Protein profile of human whole ejaculate, seminal plasma and washed spermatozoa

Semen from healthy, normozoospermic fertile men was split in two. One part was analysed as whole ejaculate. The other was centrifuged to separate seminal plasma from spermatozoa, which were then washed in buffer. Seminal plasma is mostly fluid secreted by the prostate, seminal vesicles, epididymis and bulbourethral glands, while spermatozoa carry the testis-made proteins of the nucleus, acrosome and flagellum.

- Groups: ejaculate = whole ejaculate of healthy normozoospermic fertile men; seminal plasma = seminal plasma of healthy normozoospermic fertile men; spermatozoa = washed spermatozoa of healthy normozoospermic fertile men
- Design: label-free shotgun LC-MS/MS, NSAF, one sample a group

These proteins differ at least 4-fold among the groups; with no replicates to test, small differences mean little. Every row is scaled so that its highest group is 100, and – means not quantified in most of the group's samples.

Histone H2B type 1-A (H2BC1): ejaculate = 44, seminal plasma = 21, spermatozoa = 100; Histone H4 (H4C1): ejaculate = 44, seminal plasma = 19, spermatozoa = 100; Sperm protein associated with the nucleus on the X chromosome A (SPANXA1): ejaculate = 15, seminal plasma = –, spermatozoa = 100; Glyceraldehyde-3-phosphate dehydrogenase, testis-specific (GAPDHS): ejaculate = 29, seminal plasma = 17, spermatozoa = 100; Outer dense fiber protein 1 (ODF1): ejaculate = 6, seminal plasma = 6, spermatozoa = 100; Cytochrome c oxidase subunit 2 (MT-CO2): ejaculate = 18, seminal plasma = 6, spermatozoa = 100; Ropporin-1B (ROPN1B): ejaculate = 28, seminal plasma = 18, spermatozoa = 100; A-kinase anchor protein 4 (AKAP4): ejaculate = 38, seminal plasma = 19, spermatozoa = 100; Protamine-2 (PRM2): ejaculate = 14, seminal plasma = –, spermatozoa = 100; Sperm protein associated with the nucleus on the X chromosome B1 (SPANXB1): ejaculate = 40, seminal plasma = 17, spermatozoa = 100; Acrosomal protein SP-10 (ACRV1): ejaculate = 19, seminal plasma = 8, spermatozoa = 100; Antileukoproteinase (SLPI): ejaculate = 94, seminal plasma = 100, spermatozoa = 16; ATP synthase F(1) complex subunit beta, mitochondrial (ATP5F1B): ejaculate = 35, seminal plasma = 19, spermatozoa = 100; Sperm acrosome membrane-associated protein 1 (SPACA1): ejaculate = 33, seminal plasma = 23, spermatozoa = 100; 2,4-dienoyl-CoA reductase [(3E)-enoyl-CoA-producing], mitochondrial (DECR1): ejaculate = 39, seminal plasma = 21, spermatozoa = 100; Saccharopine dehydrogenase-like oxidoreductase (SCCPDH): ejaculate = 42, seminal plasma = 24, spermatozoa = 100; Cystatin-SA (CST2): ejaculate = 100, seminal plasma = 90, spermatozoa = 16; Transmembrane and coiled-coil domain-containing protein 2 (TMCO2): ejaculate = 36, seminal plasma = 11, spermatozoa = 100; Sperm acrosome-associated protein 9 (SPACA9): ejaculate = 41, seminal plasma = 21, spermatozoa = 100; ATP synthase peripheral stalk subunit d, mitochondrial (ATP5PD): ejaculate = 25, seminal plasma = –, spermatozoa = 100; Pyruvate dehydrogenase E1 component subunit beta, mitochondrial (PDHB): ejaculate = 24, seminal plasma = –, spermatozoa = 100; Cytochrome c oxidase polypeptide Va (H3BRM5_HUMAN) (COX5A): ejaculate = 19, seminal plasma = –, spermatozoa = 100; Transmembrane protein 89 (TMEM89): ejaculate = 55, seminal plasma = 10, spermatozoa = 100; Protein FAM209A (FAM209A): ejaculate = 21, seminal plasma = –, spermatozoa = 100; Protein MENT (MENT): ejaculate = 31, seminal plasma = 19, spermatozoa = 100; Cilia- and flagella-associated protein 20 (CFAP20): ejaculate = 41, seminal plasma = 6, spermatozoa = 100; Outer dense fiber protein 3 (F8W6Z3_HUMAN) (F8W6Z3): ejaculate = 14, seminal plasma = –, spermatozoa = 100; ADP/ATP translocase 4 (SLC25A31): ejaculate = 28, seminal plasma = 17, spermatozoa = 100; Alpha-1-antichymotrypsin (G3V3A0_HUMAN) (SERPINA3): ejaculate = 100, seminal plasma = 68, spermatozoa = 24; Lysozyme-like protein 4 (LYZL4): ejaculate = 25, seminal plasma = –, spermatozoa = 100.
Sperm equatorial segment protein 1 (SPESP1): ejaculate = 33, seminal plasma = 9, spermatozoa = 100; F-actin-capping protein subunit alpha-3 (CAPZA3): ejaculate = 20, seminal plasma = 5, spermatozoa = 100; Small ribosomal subunit protein eS17 (RPS17): ejaculate = 22, seminal plasma = –, spermatozoa = 100; Armadillo repeat-containing protein 12 (ARMC12): ejaculate = 38, seminal plasma = 19, spermatozoa = 100; Sperm surface protein Sp17 (SPA17): ejaculate = 33, seminal plasma = 12, spermatozoa = 100; Chromosome 9 open reading frame 24 (Fragment) (H0Y454_HUMAN) (H0Y454): ejaculate = 14, seminal plasma = –, spermatozoa = 100; Sperm microtubule inner protein 6 (SPMIP6): ejaculate = 23, seminal plasma = –, spermatozoa = 100; Ciliary microtubule associated protein 1A (CIMAP1A): ejaculate = 19, seminal plasma = –, spermatozoa = 100; Outer dense fiber protein 2 (ODF2): ejaculate = 44, seminal plasma = 20, spermatozoa = 100; ATP synthase F(0) complex subunit e, mitochondrial (ATP5ME): ejaculate = 14, seminal plasma = –, spermatozoa = 100; Glutathione S-transferase omega-2 (GSTO2): ejaculate = 15, seminal plasma = –, spermatozoa = 100; Transmembrane emp24 domain-containing protein 10 (G3V2K7_HUMAN) (G3V2K7): ejaculate = 25, seminal plasma = –, spermatozoa = 100; Ferritin, mitochondrial (FTMT): ejaculate = 41, seminal plasma = 10, spermatozoa = 100; Actin-related protein T2 (ACTRT2): ejaculate = 29, seminal plasma = 6, spermatozoa = 100; Nucleoside diphosphate kinase homolog 5 (NME5): ejaculate = 12, seminal plasma = –, spermatozoa = 100; Protein NipSnap homolog 3A (NIPSNAP3A): ejaculate = 24, seminal plasma = –, spermatozoa = 100; GLIPR1-like protein 1 (GLIPR1L1): ejaculate = 32, seminal plasma = 21, spermatozoa = 100; Cystatin-M (CST6): ejaculate = 88, seminal plasma = 100, spermatozoa = 14; Palmitoyl-protein thioesterase ABHD10, mitochondrial (ABHD10): ejaculate = 42, seminal plasma = 11, spermatozoa = 100; Alpha-1-acid glycoprotein 2 (ORM2): ejaculate = 87, seminal plasma = 100, spermatozoa = 22; Glycerol kinase 2 (GK2): ejaculate = 48, seminal plasma = 16, spermatozoa = 100; Sperm microtubule inner protein 8 (SPMIP8): ejaculate = 24, seminal plasma = –, spermatozoa = 100; Transmembrane emp24 domain-containing protein 7 (TMED7): ejaculate = 43, seminal plasma = 21, spermatozoa = 100; Electron transfer flavoprotein subunit beta (ETFB): ejaculate = 13, seminal plasma = –, spermatozoa = 100; cAMP-dependent protein kinase type I-alpha regulatory subunit (Fragment) (K7EID3_HUMAN) (K7EID3): ejaculate = 55, seminal plasma = 22, spermatozoa = 100; Fascin-3 (FSCN3): ejaculate = 4, seminal plasma = –, spermatozoa = 100; ADP/ATP translocase 2 (SLC25A5): ejaculate = 25, seminal plasma = –, spermatozoa = 100; Beta-1,4-glucuronyltransferase 1 (B4GAT1): ejaculate = 76, seminal plasma = 100, spermatozoa = 8; Synaptojanin-2-binding protein (SYNJ2BP): ejaculate = 17, seminal plasma = –, spermatozoa = 100; Tektin-2 (TEKT2): ejaculate = 35, seminal plasma = 10, spermatozoa = 100.
Probable C-mannosyltransferase DPY19L2 (DPY19L2): ejaculate = 38, seminal plasma = 9, spermatozoa = 100; Delta(3,5)-Delta(2,4)-dienoyl-CoA isomerase, mitochondrial (ECH1): ejaculate = 16, seminal plasma = –, spermatozoa = 100; Vesicle-associated membrane protein-associated protein A (VAPA): ejaculate = 22, seminal plasma = –, spermatozoa = 100; High mobility group protein B4 (HMGB4): ejaculate = 17, seminal plasma = –, spermatozoa = 100; Calaxin (CLXN): ejaculate = 5, seminal plasma = –, spermatozoa = 100; Golgi-associated RAB2 interactor protein 3 (GARIN3): ejaculate = 22, seminal plasma = –, spermatozoa = 100; ATP synthase peripheral stalk subunit b, mitochondrial (ATP5PB): ejaculate = 21, seminal plasma = –, spermatozoa = 100; Radial spoke head protein 9 homolog (RSPH9): ejaculate = 29, seminal plasma = 11, spermatozoa = 100; Follistatin-related protein 1 (FSTL1): ejaculate = 100, seminal plasma = 99, spermatozoa = 11; Enoyl-CoA delta isomerase 2 (A0A0C4DGA2_HUMAN) (ECI2): ejaculate = 14, seminal plasma = –, spermatozoa = 100; Pyruvate dehydrogenase E1 component subunit alpha, testis-specific form, mitochondrial (PDHA2): ejaculate = 24, seminal plasma = –, spermatozoa = 100; Enoyl-CoA hydratase, mitochondrial (ECHS1): ejaculate = 44, seminal plasma = 9, spermatozoa = 100; Complement component 1 Q subcomponent-binding protein, mitochondrial (C1QBP): ejaculate = 22, seminal plasma = –, spermatozoa = 100; Tektin-3 (TEKT3): ejaculate = 17, seminal plasma = –, spermatozoa = 100; Sialate O-acetylesterase (SIAE): ejaculate = 73, seminal plasma = 100, spermatozoa = 23; Enoyl-CoA delta isomerase 1, mitochondrial (ECI1): ejaculate = 9, seminal plasma = –, spermatozoa = 100; Mitochondrial import receptor subunit TOM34 (TOMM34): ejaculate = 47, seminal plasma = 20, spermatozoa = 100; Succinate--CoA ligase [ADP/GDP-forming] subunit alpha, mitochondrial (SUCLG1): ejaculate = 23, seminal plasma = –, spermatozoa = 100; Insulin-like growth factor-binding protein 2 (IGFBP2): ejaculate = 100, seminal plasma = 99, spermatozoa = 23; NADH dehydrogenase [ubiquinone] iron-sulfur protein 3, mitochondrial (NDUFS3): ejaculate = 16, seminal plasma = –, spermatozoa = 100; ADP/ATP translocase 3 (SLC25A6): ejaculate = 18, seminal plasma = –, spermatozoa = 100; ADP-ribosyl cyclase/cyclic ADP-ribose hydrolase 1 (CD38): ejaculate = 100, seminal plasma = 97, spermatozoa = 22; Tektin-5 (TEKT5): ejaculate = 24, seminal plasma = –, spermatozoa = 100; Calicin (CCIN): ejaculate = 16, seminal plasma = 6, spermatozoa = 100; Insulin-like growth factor-binding protein 4 (IGFBP4): ejaculate = 100, seminal plasma = 79, spermatozoa = 10; Cytochrome b-c1 complex subunit Rieske, mitochondrial (UQCRFS1): ejaculate = 21, seminal plasma = –, spermatozoa = 100; Transmembrane emp24 domain-containing protein 9 (TMED9): ejaculate = 13, seminal plasma = –, spermatozoa = 100; Sperm-associated microtubule inner protein 5 (SPMIP5): ejaculate = 23, seminal plasma = –, spermatozoa = 100; Serine/threonine-protein phosphatase 6 catalytic subunit (PPP6C): ejaculate = 50, seminal plasma = 18, spermatozoa = 100; Nucleoside diphosphate kinase homolog 7 (NME7): ejaculate = 19, seminal plasma = –, spermatozoa = 100.
Coiled-coil domain-containing protein 188 (CCDC188): ejaculate = 13, seminal plasma = –, spermatozoa = 100; Leucine-rich alpha-2-glycoprotein (LRG1): ejaculate = 59, seminal plasma = 100, spermatozoa = 15; Fibronectin type III domain-containing protein 8 (FNDC8): ejaculate = 6, seminal plasma = –, spermatozoa = 100; Biotinidase (BTD): ejaculate = 75, seminal plasma = 100, spermatozoa = 21; Testis-specific H1 histone (H1-7): ejaculate = 46, seminal plasma = 24, spermatozoa = 100; Ropporin-1-like protein (ROPN1L): ejaculate = 23, seminal plasma = –, spermatozoa = 100; Complex I-23kD (Fragment) (E9PKH6_HUMAN) (NDUFS8): ejaculate = 8, seminal plasma = –, spermatozoa = 100; Di-N-acetylchitobiase (CTBS): ejaculate = 75, seminal plasma = 100, spermatozoa = 16; L-lactate dehydrogenase A-like 6B (LDHAL6B): ejaculate = 22, seminal plasma = 31, spermatozoa = 100; Actin-like protein 9 (ACTL9): ejaculate = 23, seminal plasma = –, spermatozoa = 100; Procollagen-lysine,2-oxoglutarate 5-dioxygenase 1 (PLOD1): ejaculate = 81, seminal plasma = 100, spermatozoa = 17; Dihydrolipoyl dehydrogenase (E9PEX6_HUMAN) (DLD): ejaculate = 19, seminal plasma = –, spermatozoa = 100; Soluble calcium-activated nucleotidase 1 (CANT1): ejaculate = 90, seminal plasma = 100, spermatozoa = 14; Tektin-1 (TEKT1): ejaculate = 6, seminal plasma = –, spermatozoa = 100; Membrane-associated progesterone receptor component 2 (PGRMC2): ejaculate = 23, seminal plasma = –, spermatozoa = 100; SPRY domain-containing protein 7 (SPRYD7): ejaculate = 15, seminal plasma = –, spermatozoa = 100; Out at first protein homolog (OAF): ejaculate = 79, seminal plasma = 100, spermatozoa = 19; NADH dehydrogenase [ubiquinone] 1 alpha subcomplex subunit 8 (NDUFA8): ejaculate = 19, seminal plasma = –, spermatozoa = 100; Diamine oxidase [copper-containing] (AOC1): ejaculate = 93, seminal plasma = 100, spermatozoa = 15; Peptidyl-prolyl cis-trans isomerase (K7EMU7_HUMAN) (PIN1): ejaculate = 3, seminal plasma = –, spermatozoa = 100; Multiple inositol polyphosphate phosphatase 1 (MINPP1): ejaculate = 100, seminal plasma = 87, spermatozoa = 20; Protein FAM3D (FAM3D): ejaculate = 100, seminal plasma = 100, spermatozoa = 23; Peroxisomal membrane protein 11C (PEX11G): ejaculate = 19, seminal plasma = –, spermatozoa = 100; Antithrombin-III (SERPINC1): ejaculate = 71, seminal plasma = 100, spermatozoa = 5; Dolichyl-diphosphooligosaccharide--protein glycosyltransferase subunit 1 (RPN1): ejaculate = 18, seminal plasma = –, spermatozoa = 100; Regulator of chromosome condensation (RCC1): ejaculate = 16, seminal plasma = –, spermatozoa = 100; Dipeptidyl peptidase 2 (DPP7): ejaculate = 68, seminal plasma = 100, spermatozoa = 19; Speriolin (SPATC1): ejaculate = 3, seminal plasma = –, spermatozoa = 100; Cytochrome b-c1 complex subunit 7 (UQCRB): ejaculate = 25, seminal plasma = –, spermatozoa = 100; Plasma alpha-L-fucosidase (FUCA2): ejaculate = 68, seminal plasma = 100, spermatozoa = 20.
Mitochondrial thiamine pyrophosphate carrier (SLC25A19): ejaculate = 18, seminal plasma = –, spermatozoa = 100; Heat shock 70 kDa protein 4 (A0A087WTS8_HUMAN) (A0A087WTS8): ejaculate = 100, seminal plasma = –, spermatozoa = 6; Stabilizer of axonemal microtubules 1 (F6S232_HUMAN) (SAXO1): ejaculate = 18, seminal plasma = –, spermatozoa = 100; Arrestin domain-containing protein 5 (A0A494BZV3_HUMAN) (A0A494BZV3): ejaculate = 5, seminal plasma = –, spermatozoa = 100; Solute carrier family 25 (Mitochondrial carrier citrate transporter), member 1, isoform CRA_b (B4DP62_HUMAN) (B4DP62): ejaculate = 9, seminal plasma = –, spermatozoa = 100; Cilia- and flagella-associated protein 161 (CFAP161): ejaculate = 17, seminal plasma = –, spermatozoa = 100; 26S proteasome non-ATPase regulatory subunit 14 (PSMD14): ejaculate = 34, seminal plasma = 16, spermatozoa = 100; Elongation factor Tu, mitochondrial (TUFM): ejaculate = 24, seminal plasma = –, spermatozoa = 100; Pyruvate dehydrogenase E1 component subunit alpha, somatic form, mitochondrial (PDHA1): ejaculate = 9, seminal plasma = –, spermatozoa = 100; Matrilin-2 (MATN2): ejaculate = 88, seminal plasma = 100, spermatozoa = 12; Deoxyribonuclease-1 (DNASE1): ejaculate = 72, seminal plasma = 100, spermatozoa = 18; Tektin-4 (TEKT4): ejaculate = 23, seminal plasma = –, spermatozoa = 100; FMR1 neighbor protein (FMR1NB): ejaculate = 18, seminal plasma = –, spermatozoa = 100; Carbonic anhydrase 6 (CA6): ejaculate = 61, seminal plasma = 100, spermatozoa = 17; Receptor expression-enhancing protein 6 (REEP6): ejaculate = 21, seminal plasma = –, spermatozoa = 100; Putative phospholipase B-like 2 (PLBD2): ejaculate = 77, seminal plasma = 100, spermatozoa = 22; 26S proteasome non-ATPase regulatory subunit 3 (PSMD3): ejaculate = 53, seminal plasma = 23, spermatozoa = 100; Sperm-associated antigen 6 (A0A0A0MRT8_HUMAN) (SPAG6): ejaculate = 20, seminal plasma = –, spermatozoa = 100; Angiogenin (ANG): ejaculate = 100, seminal plasma = 88, spermatozoa = 25; N-terminal Xaa-Pro-Lys N-methyltransferase 1 (NTMT1): ejaculate = 24, seminal plasma = –, spermatozoa = 100; Mesothelin (MSLN): ejaculate = 82, seminal plasma = 100, spermatozoa = 22; Tubulin--tyrosine ligase-like protein 12 (TTLL12): ejaculate = 47, seminal plasma = 19, spermatozoa = 100; Ras-related protein Rab-4B (Fragment) (M0R0X1_HUMAN) (RAB4B): ejaculate = 23, seminal plasma = 17, spermatozoa = 100; Thrombospondin-4 (THBS4): ejaculate = 100, seminal plasma = 94, spermatozoa = 25; Septin-12 (SEPTIN12): ejaculate = 2, seminal plasma = –, spermatozoa = 100; Succinyl-CoA:3-ketoacid coenzyme A transferase 1, mitochondrial (OXCT1): ejaculate = 23, seminal plasma = –, spermatozoa = 100; Stomatin (STOM): ejaculate = 19, seminal plasma = –, spermatozoa = 100; Diphosphoinositol polyphosphate phosphohydrolase 2 (NUDT4): ejaculate = 15, seminal plasma = –, spermatozoa = 100; Mitochondrial import receptor subunit TOM40 homolog (TOMM40): ejaculate = 16, seminal plasma = –, spermatozoa = 100; Complement C3 (C3): ejaculate = 76, seminal plasma = 100, spermatozoa = 5.
Actin-like protein 7A (ACTL7A): ejaculate = 12, seminal plasma = –, spermatozoa = 100; Pachytene checkpoint protein 2 homolog (TRIP13): ejaculate = 15, seminal plasma = –, spermatozoa = 100; Calcium-regulated heat-stable protein 1 (CARHSP1): ejaculate = 20, seminal plasma = –, spermatozoa = 100; Protein FAM177A1 (Fragment) (G3V583_HUMAN) (FAM177A1): ejaculate = 89, seminal plasma = 100, spermatozoa = 12; 45 kDa calcium-binding protein (A0A5F9UP49_HUMAN) (SDF4): ejaculate = 100, seminal plasma = –, spermatozoa = 17; Drebrin-like protein (B4DDD6_HUMAN) (DBNL): ejaculate = 20, seminal plasma = –, spermatozoa = 100; Thioredoxin-related transmembrane protein 4 (TMX4): ejaculate = 19, seminal plasma = –, spermatozoa = 100; Polymeric immunoglobulin receptor (PIGR): ejaculate = 81, seminal plasma = 100, spermatozoa = 16; Thioredoxin domain-containing protein 16 (TXNDC16): ejaculate = 60, seminal plasma = 100, spermatozoa = 11; C1GALT1-specific chaperone 1 (C1GALT1C1): ejaculate = 72, seminal plasma = 100, spermatozoa = 20; Nucleoporin p54 (NUP54): ejaculate = 2, seminal plasma = –, spermatozoa = 100; 3-ketoacyl-CoA thiolase, mitochondrial (A0A0B4J2A4_HUMAN) (ACAA2): ejaculate = 12, seminal plasma = –, spermatozoa = 100; Hsp70-binding protein 1 (HSPBP1): ejaculate = 21, seminal plasma = –, spermatozoa = 100; Dihydrolipoyllysine-residue succinyltransferase component of 2-oxoglutarate dehydrogenase complex, mitochondrial (DLST): ejaculate = 9, seminal plasma = –, spermatozoa = 100; 4'-phosphopantetheinyl transferase (Fragment) (E9PLW6_HUMAN) (AASDHPPT): ejaculate = 5, seminal plasma = –, spermatozoa = 100; Golgi-associated RAB2 interactor protein 4 (GARIN4): ejaculate = 13, seminal plasma = –, spermatozoa = 100; Bile salt-activated lipase (CEL): ejaculate = 100, seminal plasma = 83, spermatozoa = 7; Protein PBDC1 (PBDC1): ejaculate = 22, seminal plasma = –, spermatozoa = 100; Torsin-1B (TOR1B): ejaculate = 69, seminal plasma = 100, spermatozoa = 16; Vacuolar protein sorting-associated protein 35 (VPS35): ejaculate = 46, seminal plasma = 19, spermatozoa = 100; Complement factor I (E7ETH0_HUMAN) (CFI): ejaculate = 76, seminal plasma = 100, spermatozoa = 18; Alpha-1B-glycoprotein (A1BG): ejaculate = 71, seminal plasma = 100, spermatozoa = 4; Alpha-2-HS-glycoprotein (C9JV77_HUMAN) (AHSG): ejaculate = –, seminal plasma = 100, spermatozoa = 4; Endoplasmic reticulum-Golgi intermediate compartment protein 1 (ERGIC1): ejaculate = 17, seminal plasma = –, spermatozoa = 100; Thiamine-triphosphatase (THTPA): ejaculate = 9, seminal plasma = –, spermatozoa = 100; Prefoldin subunit 2 (PFDN2): ejaculate = 18, seminal plasma = –, spermatozoa = 100; Disintegrin and metalloproteinase domain-containing protein 10 (ADAM10): ejaculate = 75, seminal plasma = 100, spermatozoa = 18; Atlastin-3 (F5H6I7_HUMAN) (ATL3): ejaculate = 11, seminal plasma = –, spermatozoa = 100; Adenylate kinase 8 (AK8): ejaculate = 12, seminal plasma = –, spermatozoa = 100; Protein DOP1B (DOP1B): ejaculate = 100, seminal plasma = 76, spermatozoa = 19.
Laminin subunit beta-2 (LAMB2): ejaculate = 100, seminal plasma = 75, spermatozoa = 11.

Sperm-made proteins peak in washed spermatozoa: histones, protamine-2, SPANX proteins, testis-specific GAPDHS, flagellar proteins such as AKAP4 and ODF1, acrosomal proteins such as ACRV1 and SPACA1, and mitochondrial respiratory enzymes. Secreted proteins such as antileukoproteinase (SLPI), cystatin-SA, alpha-1-antichymotrypsin and alpha-1-acid glycoprotein 2 peak in ejaculate or seminal plasma. Many sperm proteins are still found at lower levels in the seminal plasma, which probably reflects cells or debris left after centrifugation, although protamine-2 was not detected there.